**Human iPSC proteome during definitive endoderm differentiation with the covalent FGFR inhibitor PP1071 (1 to 130 of 782)**

Primed human induced pluripotent stem cells were driven toward definitive endoderm, a process that depends on WNT, NODAL/activin and JNK signalling. Cells were differentiated for four days with either DMSO vehicle or the azetidine acrylamide fragment PP1071 at two concentrations, and undifferentiated cells at day 0 serve as the starting point. PP1071 came out of a covalent fragment screen as a compound that blocks endoderm formation. It acts as an FGF receptor inhibitor by reacting with the conserved cysteine in the ATP-binding P-loop of the receptors.

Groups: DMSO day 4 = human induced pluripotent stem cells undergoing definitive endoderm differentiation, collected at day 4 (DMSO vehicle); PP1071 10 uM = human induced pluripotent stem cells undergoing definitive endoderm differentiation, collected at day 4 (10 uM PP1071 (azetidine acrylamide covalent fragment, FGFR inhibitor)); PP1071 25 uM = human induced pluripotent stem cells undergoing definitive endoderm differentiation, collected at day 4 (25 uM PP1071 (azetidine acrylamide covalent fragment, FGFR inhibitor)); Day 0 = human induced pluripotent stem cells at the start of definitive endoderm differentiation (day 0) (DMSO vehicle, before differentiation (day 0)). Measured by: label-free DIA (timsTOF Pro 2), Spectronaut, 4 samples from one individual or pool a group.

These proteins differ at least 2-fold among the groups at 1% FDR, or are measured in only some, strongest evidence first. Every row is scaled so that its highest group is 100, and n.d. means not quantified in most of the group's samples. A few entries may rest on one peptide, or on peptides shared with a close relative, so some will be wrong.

Left-right determination factor 2 (LEFTY2): DMSO day 4 = 21, PP1071 10 uM = 34, PP1071 25 uM = 100, Day 0 = 2; Left-right determination factor 1 (LEFTY1): DMSO day 4 = 43, PP1071 10 uM = 53, PP1071 25 uM = 100, Day 0 = 5; Serpin B8 (SERPINB8): DMSO day 4 = 23, PP1071 10 uM = 82, PP1071 25 uM = 100, Day 0 = 4; Serpin B9 (SERPINB9): DMSO day 4 = 32, PP1071 10 uM = 100, PP1071 25 uM = 89, Day 0 = 6; Vimentin (VIM): DMSO day 4 = 100, PP1071 10 uM = 57, PP1071 25 uM = 69, Day 0 = 8; Microsomal glutathione S-transferase 2 (MGST2): DMSO day 4 = 100, PP1071 10 uM = 37, PP1071 25 uM = 27, Day 0 = 8; Ferritin light chain (FTL): DMSO day 4 = 14, PP1071 10 uM = 10, PP1071 25 uM = 10, Day 0 = 100; Neuroblast differentiation-associated protein AHNAK (AHNAK): DMSO day 4 = 56, PP1071 10 uM = 70, PP1071 25 uM = 100, Day 0 = 11; Golgi-associated plant pathogenesis-related protein 1 (GLIPR2): DMSO day 4 = 39, PP1071 10 uM = 100, PP1071 25 uM = 90, Day 0 = 8; Protein wntless homolog (WLS): DMSO day 4 = 34, PP1071 10 uM = 49, PP1071 25 uM = 100, Day 0 = 3; Prostaglandin reductase 1 (PTGR1): DMSO day 4 = 100, PP1071 10 uM = 43, PP1071 25 uM = 29, Day 0 = 13; Annexin A1 (ANXA1): DMSO day 4 = 44, PP1071 10 uM = 36, PP1071 25 uM = 100, Day 0 = 9; Glia-derived nexin (SERPINE2): DMSO day 4 = 100, PP1071 10 uM = 38, PP1071 25 uM = 25, Day 0 = 15; Annexin A2 (ANXA2): DMSO day 4 = 45, PP1071 10 uM = 68, PP1071 25 uM = 100, Day 0 = 17.
BTB/POZ domain-containing protein KCTD12 (KCTD12): DMSO day 4 = 12, PP1071 10 uM = 39, PP1071 25 uM = 100, Day 0 = 23; Visinin-like protein 1 (VSNL1): DMSO day 4 = 14, PP1071 10 uM = 11, PP1071 25 uM = 14, Day 0 = 100; Mannosyl-oligosaccharide 1,2-alpha-mannosidase IC (MAN1C1): DMSO day 4 = 8, PP1071 10 uM = 83, PP1071 25 uM = 100, Day 0 = 14; Filamin-C (FLNC): DMSO day 4 = 90, PP1071 10 uM = 74, PP1071 25 uM = 100, Day 0 = 20; POU domain, class 5, transcription factor 1 (POU5F1): DMSO day 4 = 14, PP1071 10 uM = 64, PP1071 25 uM = 55, Day 0 = 100; Keratin, type I cytoskeletal 19 (KRT19): DMSO day 4 = 100, PP1071 10 uM = 66, PP1071 25 uM = 85, Day 0 = 19; Transgelin (TAGLN): DMSO day 4 = 41, PP1071 10 uM = 49, PP1071 25 uM = 100, Day 0 = 12; Peroxisomal acyl-coenzyme A oxidase 3 (ACOX3): DMSO day 4 = 100, PP1071 10 uM = 23, PP1071 25 uM = 26, Day 0 = 12; Integrin alpha-5 (ITGA5): DMSO day 4 = 100, PP1071 10 uM = 34, PP1071 25 uM = 30, Day 0 = 16; Cadherin-2 (CDH2): DMSO day 4 = 100, PP1071 10 uM = 62, PP1071 25 uM = 69, Day 0 = 16; Annexin A6 (ANXA6): DMSO day 4 = 100, PP1071 10 uM = 72, PP1071 25 uM = 65, Day 0 = 21; Fibroblast growth factor 17 (FGF17): DMSO day 4 = 100, PP1071 10 uM = 21, PP1071 25 uM = 18, Day 0 = 12; Neuromedin-U (NMU): DMSO day 4 = 100, PP1071 10 uM = 47, PP1071 25 uM = 45, Day 0 = 16; Secreted frizzled-related protein 1 (SFRP1): DMSO day 4 = 100, PP1071 10 uM = 18, PP1071 25 uM = 13, Day 0 = 31.
Protein crumbs homolog 2 (CRB2): DMSO day 4 = 21, PP1071 10 uM = 63, PP1071 25 uM = 100, Day 0 = 16; Proline dehydrogenase 1, mitochondrial (PRODH): DMSO day 4 = 19, PP1071 10 uM = 100, PP1071 25 uM = 72, Day 0 = 39; Protein delta homolog 1 (DLK1): DMSO day 4 = 12, PP1071 10 uM = 77, PP1071 25 uM = 100, Day 0 = 4; Stomatin (STOM): DMSO day 4 = 13, PP1071 10 uM = 100, PP1071 25 uM = 71, Day 0 = 34; HLA class II histocompatibility antigen, DQ beta 1 chain (HLA-DQB1): DMSO day 4 = 15, PP1071 10 uM = 71, PP1071 25 uM = 100, Day 0 = 12; Glycine amidinotransferase, mitochondrial (GATM): DMSO day 4 = 100, PP1071 10 uM = 14, PP1071 25 uM = n.d., Day 0 = 20; Peptidyl-prolyl cis-trans isomerase C (PPIC): DMSO day 4 = 43, PP1071 10 uM = 52, PP1071 25 uM = 100, Day 0 = 16; Ephrin type-A receptor 1 (EPHA1): DMSO day 4 = 26, PP1071 10 uM = 27, PP1071 25 uM = 17, Day 0 = 100; Collagen alpha-1(XVIII) chain (COL18A1): DMSO day 4 = 51, PP1071 10 uM = 66, PP1071 25 uM = 100, Day 0 = 24; Integrin alpha-E (ITGAE): DMSO day 4 = 15, PP1071 10 uM = 8, PP1071 25 uM = 6, Day 0 = 100; Solute carrier family 2, facilitated glucose transporter member 1 (SLC2A1): DMSO day 4 = 22, PP1071 10 uM = 46, PP1071 25 uM = 87, Day 0 = 100; Cellular retinoic acid-binding protein 1 (CRABP1): DMSO day 4 = 21, PP1071 10 uM = 21, PP1071 25 uM = 28, Day 0 = 100; DNA (cytosine-5)-methyltransferase 3B (DNMT3B): DMSO day 4 = 23, PP1071 10 uM = 27, PP1071 25 uM = 21, Day 0 = 100; Actin, aortic smooth muscle (ACTA2): DMSO day 4 = 25, PP1071 10 uM = 42, PP1071 25 uM = 100, Day 0 = 18.
Transgelin-2 (TAGLN2): DMSO day 4 = 58, PP1071 10 uM = 66, PP1071 25 uM = 100, Day 0 = 21; Developmental pluripotency-associated protein 4 (DPPA4): DMSO day 4 = 23, PP1071 10 uM = 46, PP1071 25 uM = 49, Day 0 = 100; Undifferentiated embryonic cell transcription factor 1 (UTF1): DMSO day 4 = 11, PP1071 10 uM = 19, PP1071 25 uM = 26, Day 0 = 100; Insulin-like growth factor-binding protein-like 1 (IGFBPL1): DMSO day 4 = 36, PP1071 10 uM = 83, PP1071 25 uM = 100, Day 0 = 24; Sterol O-acyltransferase 1 (SOAT1): DMSO day 4 = 87, PP1071 10 uM = 100, PP1071 25 uM = 74, Day 0 = 13; Cationic amino acid transporter 3 (SLC7A3): DMSO day 4 = 23, PP1071 10 uM = 31, PP1071 25 uM = 19, Day 0 = 100; Heat shock protein beta-1 (HSPB1): DMSO day 4 = 71, PP1071 10 uM = 73, PP1071 25 uM = 100, Day 0 = 22; Isoaspartyl peptidase/L-asparaginase (ASRGL1): DMSO day 4 = 34, PP1071 10 uM = 89, PP1071 25 uM = 100, Day 0 = 31; Melanocyte protein PMEL (PMEL): DMSO day 4 = 16, PP1071 10 uM = 22, PP1071 25 uM = 36, Day 0 = 100; Collagen alpha-1(I) chain (COL1A1): DMSO day 4 = 19, PP1071 10 uM = 40, PP1071 25 uM = 100, Day 0 = 36; Palladin (PALLD): DMSO day 4 = 46, PP1071 10 uM = 51, PP1071 25 uM = 100, Day 0 = 25; Vascular endothelial growth factor receptor 1 (FLT1): DMSO day 4 = 21, PP1071 10 uM = 48, PP1071 25 uM = 100, Day 0 = 48; Amino acid transporter heavy chain SLC3A2 (SLC3A2): DMSO day 4 = 46, PP1071 10 uM = 78, PP1071 25 uM = 100, Day 0 = 27; Annexin A3 (ANXA3): DMSO day 4 = 45, PP1071 10 uM = 64, PP1071 25 uM = 100, Day 0 = 26.
Fructose-bisphosphate aldolase C (ALDOC): DMSO day 4 = 39, PP1071 10 uM = 40, PP1071 25 uM = 29, Day 0 = 100; Uncharacterized protein C16orf96 (C16orf96): DMSO day 4 = 22, PP1071 10 uM = 61, PP1071 25 uM = 100, Day 0 = 5; Calcium/calmodulin-dependent protein kinase type II subunit delta (CAMK2D): DMSO day 4 = 100, PP1071 10 uM = 62, PP1071 25 uM = 56, Day 0 = 30; Collagen alpha-3(VI) chain (COL6A3): DMSO day 4 = 22, PP1071 10 uM = 44, PP1071 25 uM = 100, Day 0 = 20; Metallothionein-1E (MT1E): DMSO day 4 = 20, PP1071 10 uM = 100, PP1071 25 uM = 83, Day 0 = 18; Semaphorin-6A (SEMA6A): DMSO day 4 = 27, PP1071 10 uM = 100, PP1071 25 uM = 72, Day 0 = 84; Cysteine and glycine-rich protein 1 (CSRP1): DMSO day 4 = 23, PP1071 10 uM = 39, PP1071 25 uM = 100, Day 0 = 20; ATP-binding cassette sub-family D member 1 (ABCD1): DMSO day 4 = 100, PP1071 10 uM = 74, PP1071 25 uM = 87, Day 0 = 24; Cadherin-1 (CDH1): DMSO day 4 = 20, PP1071 10 uM = 70, PP1071 25 uM = 93, Day 0 = 100; Cytochrome P450 2S1 (CYP2S1): DMSO day 4 = 24, PP1071 10 uM = 45, PP1071 25 uM = 52, Day 0 = 100; Fibroblast growth factor 2 (FGF2): DMSO day 4 = 24, PP1071 10 uM = 52, PP1071 25 uM = 69, Day 0 = 100; LIM/homeobox protein Lhx5 (LHX5): DMSO day 4 = 100, PP1071 10 uM = 13, PP1071 25 uM = n.d., Day 0 = 19; Fibroblast growth factor-binding protein 3 (FGFBP3): DMSO day 4 = 17, PP1071 10 uM = 31, PP1071 25 uM = 17, Day 0 = 100; Metallothionein-1B (MT1B): DMSO day 4 = 24, PP1071 10 uM = 100, PP1071 25 uM = 81, Day 0 = 19.
Peroxisomal sarcosine oxidase (PIPOX): DMSO day 4 = 18, PP1071 10 uM = 20, PP1071 25 uM = 26, Day 0 = 100; G-protein coupled receptor 143 (GPR143): DMSO day 4 = 9, PP1071 10 uM = 15, PP1071 25 uM = 27, Day 0 = 100; UTP--glucose-1-phosphate uridylyltransferase (UGP2): DMSO day 4 = 37, PP1071 10 uM = 100, PP1071 25 uM = 95, Day 0 = 95; Core histone macro-H2A.2 (MACROH2A2): DMSO day 4 = 100, PP1071 10 uM = 66, PP1071 25 uM = 42, Day 0 = 26; Thrombospondin-1 (THBS1): DMSO day 4 = 27, PP1071 10 uM = 33, PP1071 25 uM = 100, Day 0 = 26; Melatonin-related receptor (GPR50): DMSO day 4 = 19, PP1071 10 uM = 53, PP1071 25 uM = 100, Day 0 = 21; Creatine kinase U-type, mitochondrial (CKMT1A): DMSO day 4 = 27, PP1071 10 uM = 39, PP1071 25 uM = 46, Day 0 = 100; Homeobox protein OTX2 (OTX2): DMSO day 4 = 100, PP1071 10 uM = 40, PP1071 25 uM = 15, Day 0 = 11; Calponin-1 (CNN1): DMSO day 4 = 36, PP1071 10 uM = 47, PP1071 25 uM = 100, Day 0 = 22; Collagen alpha-2(VI) chain (COL6A2): DMSO day 4 = 41, PP1071 10 uM = 56, PP1071 25 uM = 100, Day 0 = 21; Hyaluronan and proteoglycan link protein 1 (HAPLN1): DMSO day 4 = 22, PP1071 10 uM = 71, PP1071 25 uM = 100, Day 0 = 16; Caldesmon (CALD1): DMSO day 4 = 29, PP1071 10 uM = 58, PP1071 25 uM = 100, Day 0 = 32; Cyclin-dependent kinase 6 (CDK6): DMSO day 4 = 100, PP1071 10 uM = 69, PP1071 25 uM = 76, Day 0 = 29; Myosin regulatory light polypeptide 9 (MYL9): DMSO day 4 = 46, PP1071 10 uM = 61, PP1071 25 uM = 100, Day 0 = 21.
Copper-transporting ATPase 2 (ATP7B): DMSO day 4 = 20, PP1071 10 uM = 37, PP1071 25 uM = 100, Day 0 = 17; Deoxynucleoside triphosphate triphosphohydrolase SAMHD1 (SAMHD1): DMSO day 4 = 25, PP1071 10 uM = 40, PP1071 25 uM = 38, Day 0 = 100; Ferritin heavy chain (FTH1): DMSO day 4 = 34, PP1071 10 uM = 25, PP1071 25 uM = 19, Day 0 = 100; Alpha-aminoadipic semialdehyde synthase, mitochondrial (AASS): DMSO day 4 = 34, PP1071 10 uM = 56, PP1071 25 uM = 47, Day 0 = 100; Thy-1 membrane glycoprotein (THY1): DMSO day 4 = 23, PP1071 10 uM = 23, PP1071 25 uM = 28, Day 0 = 100; Pyruvate kinase PKM (PKM): DMSO day 4 = 100, PP1071 10 uM = 47, PP1071 25 uM = 43, Day 0 = 41; PHD finger protein 20-like protein 1 (PHF20L1): DMSO day 4 = 20, PP1071 10 uM = 34, PP1071 25 uM = 100, Day 0 = 18; Tyrosine-protein kinase transmembrane receptor ROR2 (ROR2): DMSO day 4 = 100, PP1071 10 uM = 45, PP1071 25 uM = 37, Day 0 = 25; Myeloid-associated differentiation marker (MYADM): DMSO day 4 = 73, PP1071 10 uM = 64, PP1071 25 uM = 100, Day 0 = 26; Cytoplasmic aconitate hydratase (ACO1): DMSO day 4 = 79, PP1071 10 uM = 48, PP1071 25 uM = 36, Day 0 = 100; Keratin, type II cytoskeletal 8 (KRT8): DMSO day 4 = 100, PP1071 10 uM = 67, PP1071 25 uM = 93, Day 0 = 35; Cytosolic phospholipase A2 (PLA2G4A): DMSO day 4 = 15, PP1071 10 uM = n.d., PP1071 25 uM = 100, Day 0 = 13; Diphosphoinositol polyphosphate phosphohydrolase 2 (NUDT4): DMSO day 4 = 100, PP1071 10 uM = 41, PP1071 25 uM = 28, Day 0 = 28; DNA topoisomerase 2-alpha (TOP2A): DMSO day 4 = 43, PP1071 10 uM = 43, PP1071 25 uM = 37, Day 0 = 100.
Insulin-like growth factor-binding protein 2 (IGFBP2): DMSO day 4 = 24, PP1071 10 uM = 23, PP1071 25 uM = 23, Day 0 = 100; Neuroligin-4, X-linked (NLGN4X): DMSO day 4 = 33, PP1071 10 uM = 34, PP1071 25 uM = 29, Day 0 = 100; A-kinase anchor protein 1, mitochondrial (AKAP1): DMSO day 4 = 24, PP1071 10 uM = 55, PP1071 25 uM = 51, Day 0 = 100; Collagen alpha-1(IV) chain (COL4A1): DMSO day 4 = 49, PP1071 10 uM = 46, PP1071 25 uM = 100, Day 0 = 17; Clusterin (CLU): DMSO day 4 = 32, PP1071 10 uM = 58, PP1071 25 uM = 93, Day 0 = 100; Diphosphoinositol polyphosphate phosphohydrolase NUDT4B (NUDT4B): DMSO day 4 = 100, PP1071 10 uM = 41, PP1071 25 uM = 48, Day 0 = 26; Probable E3 ubiquitin-protein ligase IRF2BPL (IRF2BPL): DMSO day 4 = 40, PP1071 10 uM = 25, PP1071 25 uM = 35, Day 0 = 100; Thiol S-methyltransferase TMT1A (TMT1A): DMSO day 4 = 23, PP1071 10 uM = 49, PP1071 25 uM = 38, Day 0 = 100; Synaptic vesicle membrane protein VAT-1 homolog-like (VAT1L): DMSO day 4 = 27, PP1071 10 uM = 91, PP1071 25 uM = 100, Day 0 = 99; Collagen alpha-1(VI) chain (COL6A1): DMSO day 4 = 38, PP1071 10 uM = 71, PP1071 25 uM = 100, Day 0 = 33; Carbonic anhydrase 2 (CA2): DMSO day 4 = 100, PP1071 10 uM = 97, PP1071 25 uM = 79, Day 0 = 33; Secreted frizzled-related protein 2 (SFRP2): DMSO day 4 = 29, PP1071 10 uM = 17, PP1071 25 uM = 37, Day 0 = 100; PR domain zinc finger protein 14 (PRDM14): DMSO day 4 = 18, PP1071 10 uM = 100, PP1071 25 uM = 94, Day 0 = 63; Ubiquitin-like-conjugating enzyme ATG3 (ATG3): DMSO day 4 = 34, PP1071 10 uM = 85, PP1071 25 uM = 100, Day 0 = 39.
Cystatin-B (CSTB): DMSO day 4 = 63, PP1071 10 uM = 46, PP1071 25 uM = 26, Day 0 = 100; Synaptotagmin-1 (SYT1): DMSO day 4 = 32, PP1071 10 uM = 18, PP1071 25 uM = 28, Day 0 = 100; Histone H3-7 (H3-7): DMSO day 4 = 50, PP1071 10 uM = 84, PP1071 25 uM = 100, Day 0 = 21; Large neutral amino acids transporter small subunit 1 (SLC7A5): DMSO day 4 = 52, PP1071 10 uM = 89, PP1071 25 uM = 100, Day 0 = 27; Calpain-2 catalytic subunit (CAPN2): DMSO day 4 = 74, PP1071 10 uM = 58, PP1071 25 uM = 100, Day 0 = 36; Spondin-1 (SPON1): DMSO day 4 = 21, PP1071 10 uM = 54, PP1071 25 uM = 100, Day 0 = 35; Nodal homolog (NODAL): DMSO day 4 = 27, PP1071 10 uM = 44, PP1071 25 uM = 100, Day 0 = 15; Adenylyl cyclase-associated protein 2 (CAP2): DMSO day 4 = 100, PP1071 10 uM = 72, PP1071 25 uM = 85, Day 0 = 36; Cochlin (COCH): DMSO day 4 = 100, PP1071 10 uM = 53, PP1071 25 uM = n.d., Day 0 = 30; Protein LRATD2 (LRATD2): DMSO day 4 = 52, PP1071 10 uM = 58, PP1071 25 uM = 100, Day 0 = 31; Protein-glutamine gamma-glutamyltransferase 2 (TGM2): DMSO day 4 = n.d., PP1071 10 uM = 22, PP1071 25 uM = 100, Day 0 = 14; Ephrin type-A receptor 2 (EPHA2): DMSO day 4 = 100, PP1071 10 uM = 33, PP1071 25 uM = 38, Day 0 = 35; Prolyl 3-hydroxylase 2 (P3H2): DMSO day 4 = 100, PP1071 10 uM = 45, PP1071 25 uM = 45, Day 0 = 31; Transgelin-3 (TAGLN3): DMSO day 4 = 63, PP1071 10 uM = 61, PP1071 25 uM = 100, Day 0 = 26.
Fibronectin (FN1): DMSO day 4 = 100, PP1071 10 uM = 71, PP1071 25 uM = 58, Day 0 = 29; LINE-1 type transposase domain-containing protein 1 (L1TD1): DMSO day 4 = 49, PP1071 10 uM = 55, PP1071 25 uM = 34, Day 0 = 100; CCN family member 2 (CCN2): DMSO day 4 = 23, PP1071 10 uM = 37, PP1071 25 uM = 100, Day 0 = 32; PDZ and LIM domain protein 3 (PDLIM3): DMSO day 4 = 51, PP1071 10 uM = 54, PP1071 25 uM = 100, Day 0 = 27.

The pluripotency factor POU5F1 is highest at day 0 and lowest in vehicle-treated day 4 cells, while inhibitor-treated cells keep intermediate levels, which fits impaired exit from pluripotency. FGF17, CDH2 and vimentin peak in vehicle-treated day 4 cells and are lower with PP1071, whereas the NODAL antagonists LEFTY1 and LEFTY2 are highest at 25 uM. Fewer proteins were detected at 25 uM, which may reflect reduced cell health at the higher dose. The four replicates per group are repeat cultures from a single cell line, so they do not capture variation between individuals.